# Rat femoral defect callus and contralateral bone in diabetic and non-diabetic rats, 21 days after scaffold implantation [1-238 of 477]

Leptin receptor–deficient (Lepr-/-) LundMetS rats, a model of obesity-linked type 2 diabetes, and non-diabetic LundMetS rats received polycaprolactone scaffolds in critical-sized femoral defects. Three weeks after surgery, the regenerating tissue with scaffold and a section of the intact contralateral femur were collected from each animal. Proteins were extracted in acid-soluble and acid-insoluble steps and quantified with isobaric tags. Diabetes typically delays fracture and defect healing.

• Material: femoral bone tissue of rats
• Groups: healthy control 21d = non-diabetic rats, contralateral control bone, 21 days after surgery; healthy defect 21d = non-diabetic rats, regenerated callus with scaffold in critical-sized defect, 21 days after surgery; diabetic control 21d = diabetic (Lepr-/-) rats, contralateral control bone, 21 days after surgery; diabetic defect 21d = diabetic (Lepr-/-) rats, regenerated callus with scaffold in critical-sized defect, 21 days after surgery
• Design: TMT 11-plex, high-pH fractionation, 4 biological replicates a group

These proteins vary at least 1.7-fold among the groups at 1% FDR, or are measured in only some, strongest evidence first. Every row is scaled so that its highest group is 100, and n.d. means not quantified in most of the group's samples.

Gene	healthy control 21d	healthy defect 21d	diabetic control 21d	diabetic defect 21d
S100a9	100	17	75	23
Pi16	25	65	19	100
Gpnmb	38	93	26	100
Ccdc184	33	100	21	96
Np4	100	20	84	25
Pla2g2d	39	98	26	100
Myl4	27	82	29	100
Mt3	28	62	21	100
Mmrn1	85	37	100	37
S100a8	100	24	87	26
Hmbs	79	35	100	32
Retnlg	100	22	89	25
Napsa	100	31	95	29
Ccn3	45	97	30	100
Rac2	95	31	100	25
Iffo1	100	19	80	21
Serpina3l	47	100	31	52
Ahsp	100	24	80	28
Omd	100	31	70	30
Ing4	29	97	35	100
Serpina3k	42	100	32	50
Col5a3	41	87	33	100
Camp	100	25	83	29
Mycbp2	29	89	24	100
Csrp2	42	100	33	79
Alox15	71	31	100	36
Btnl10	75	29	100	33
Ube2c	91	35	100	36
Prg2	100	31	89	36
Thsd7a	100	34	73	35
Ripor2/Ftl1	41	100	38	91
Defa	100	23	92	30
Mpo	89	35	100	38
Mcpt10	100	29	80	33
Fbln2	37	100	32	62
Asns	83	47	100	40
Serpinb10	96	38	100	38
Cd177	76	36	100	34
Tppp3	40	94	31	100
Mgst1	93	38	100	34
Pola2	82	41	100	34
Lta4h	95	47	100	38
F5	76	39	100	42
Gp1ba	78	42	100	35
Dspp	100	25	41	24
Itgb3	78	40	100	40
Ces1c	46	100	36	44
Q9Z1F1	100	27	83	34
Tppp	38	64	24	100
Ssc5d	49	100	36	87
Mcm4	84	44	100	40
Sirt5	100	40	66	28
Ceacam1	100	36	89	41
Acap1	88	34	100	34
Uchl1	40	100	46	79
Gp5	75	37	100	36
Ctsg	100	34	83	40
Cxcl14	100	20	55	32
Tpmt	87	49	100	37
Bod1l1	100	30	86	33
Gap43	41	83	28	100
Vps35l	43	86	52	100
Itga2b	81	47	100	41
Rrm1	85	43	100	40
Nes	47	100	43	90
LOC686349	87	41	100	38
Gca	88	43	100	37
Dut	83	44	100	46
Fcn2	91	44	100	45
Pcna	81	44	100	45
Marcks	46	82	34	100
Crabp2	41	100	43	63
Serpinb1b	100	33	83	36
Fbxo30	26	49	23	100
Tfrc	70	37	100	33
Nbl1	100	33	54	35
Mcm3	88	45	100	48
Alb	43	95	39	100
Cyba	84	38	100	29
Rasgrp2	79	36	100	44
Tmsb10	29	38	21	100
Uros	80	45	100	42
Prkar2b	82	45	100	43
Cald1	50	83	41	100
A0A8I6A583	39	100	35	71
Alad	96	50	100	46
Pcsk9	100	23	40	34
Marcksl1	47	83	31	100
Phgdh	80	50	100	45
Map4	49	84	43	100
A0A8I5Y6S4	47	86	49	100
Top2a	97	48	100	46
Nucks1	42	62	34	100
Map7d1	40	66	34	100
Fgl2	94	48	100	46
Ahnak	55	93	45	100
Col14a1	43	100	39	80
Dpp4	99	57	100	46
Chd6	51	93	32	100
Lgals3	51	92	46	100
Habp2	100	37	49	36
Mcm6	87	45	100	44
Lrpap1	49	81	38	100
Vtn	100	39	70	35
Scg3	100	25	85	39
Ass1	100	52	99	47
C1h19orf33	39	64	32	100
Map6	36	49	29	100
Kif4a	88	43	100	42
Ahsg	100	31	74	40
LOC100912012	100	48	76	43
Serpina4	48	66	50	100
Chad	100	39	88	45
Mup5	100	54	51	40
Smc2	85	53	100	47
Arfgap3	58	100	49	98
Cfi	53	99	45	100
Crip1	45	76	37	100
Tsc22d1	36	66	35	100
Gpx7	46	100	50	88
Fbln1	53	100	44	80
Eif2ak3	100	47	82	48
Rnase2	100	24	86	44
Lgals1	51	92	49	100
Commd2	100	45	79	39
Ceacam4	100	52	94	45
Spp2	100	38	85	46
Cdv3	31	49	28	100
Bmp3	99	38	100	50
Sncg	37	48	36	100
Tmcc2	98	28	100	53
Fth1-ps5	50	100	42	88
Mcpt8	100	33	84	43
Prg3	100	44	88	41
Ppbp	97	31	100	46
Tbc1d4	46	85	37	100
Tagln	52	100	48	91
Afm	53	100	40	82
Ahnak2	60	100	46	95
Tubb1	81	47	100	47
Rnaseh2a	89	51	100	45
Thbs1	100	56	96	49
Med16	41	84	38	100
ENSRNOG00000064930	42	96	42	100
Timp3	87	49	100	46
Urod	86	54	100	53
Mmp3	37	100	45	72
Dmp1	100	31	74	42
Kazald1	100	39	77	45
Agt	55	100	46	64
O55006	100	35	88	49
Epx	89	45	100	43
Ear1l1	100	29	76	38
Mcm5	85	52	100	49
Cpe	100	44	84	46
Lamp1	56	78	46	100
Fech	89	54	100	56
Ogfr	46	76	36	100
Lect2	100	31	66	43
Spock2	100	28	90	49
Hemgn	100	39	96	43
Siae	100	36	84	40
Parp3	48	100	50	80
Dab2	55	96	54	100
Pam	100	41	65	37
Igfbp7	48	74	37	100
Pdk4	33	49	45	100
Ptms	52	67	38	100
Hmga1	43	47	32	100
Cpox	85	58	100	53
Add2	98	52	100	54
Epb42	100	56	96	53
Cmc1	35	52	31	100
Pros1	100	34	72	43
Col24a1	100	52	80	47
ENSRNOG00000070109	39	100	42	86
Anxa3	94	52	100	54
ENSRNOG00000070832	47	100	55	92
Mcm7	88	51	100	51
App	100	46	94	53
Coro1a	100	55	99	53
Clec11a	100	47	80	47
Col11a2	100	41	93	48
Pls1	86	51	100	44
Bag2	45	89	53	100
Thy1	44	85	37	100
Herc1	91	39	100	56
Rpa1	89	55	100	51
Stom	84	55	100	47
Fetub	64	100	46	63
F12	54	94	54	100
Smc4	88	56	100	51
Tubb6	52	98	51	100
Prrc1	50	100	56	84
Cd34	52	76	39	100
Ngp	100	34	88	45
Pacsin3	45	72	43	100
Ptn	100	34	74	46
Baz1b	95	40	100	40
Crabp1	100	58	87	47
Serpinb1a	100	40	87	46
Uhrf1	80	45	100	51
Adipoq	51	74	51	100
P01836	59	95	54	100
Alox12	75	45	100	43
Chi3l1	100	49	97	50
Atp6v1g1	47	78	58	100
Emilin2	56	97	44	100
Map1a	58	89	48	100
Hdgfl3	59	71	43	100
Ppp1r12b	47	70	41	100
Apoa2	54	45	52	100
Psat1	81	58	100	49
Fn1	51	100	45	73
S100a10	56	100	47	99
Abca16	68	91	36	100
F7	100	37	72	48
Igh-1a	60	100	51	79
Atp5if1	47	47	34	100
Pf4	100	34	80	52
Vcam1	100	56	96	49
Anxa5	51	94	53	100
F9	100	38	87	48
F2	100	41	84	47
Lyz1/Lyz2	100	44	94	44
Tln1	93	61	100	54
Igg-2a	56	99	52	100
Nmral1	94	71	100	50
Tubgcp2	100	59	79	34
Plin2	45	79	62	100
Ppox	83	53	100	55
Rrm2	96	50	100	48
Lrrc40	100	38	74	44
Rfc4	88	57	100	54
Cavin1	54	83	52	100
Serpina3n	56	77	54	100
Aurkb	100	46	93	44
Fscn1	50	100	52	74

Marrow-derived neutrophil proteins (S100a8, S100a9, Camp, Np4, Retnlg) and erythroid proteins (Ahsp, Hmbs) are highest in the intact contralateral bone, as expected for bone with marrow. Gpnmb, Pi16, Ccn3 and type V collagen are higher in the healing defect, alongside plasma proteins such as albumin. Myl4, a myosin light chain of developing and regenerating muscle, is also higher in defect tissue, which may include nearby muscle.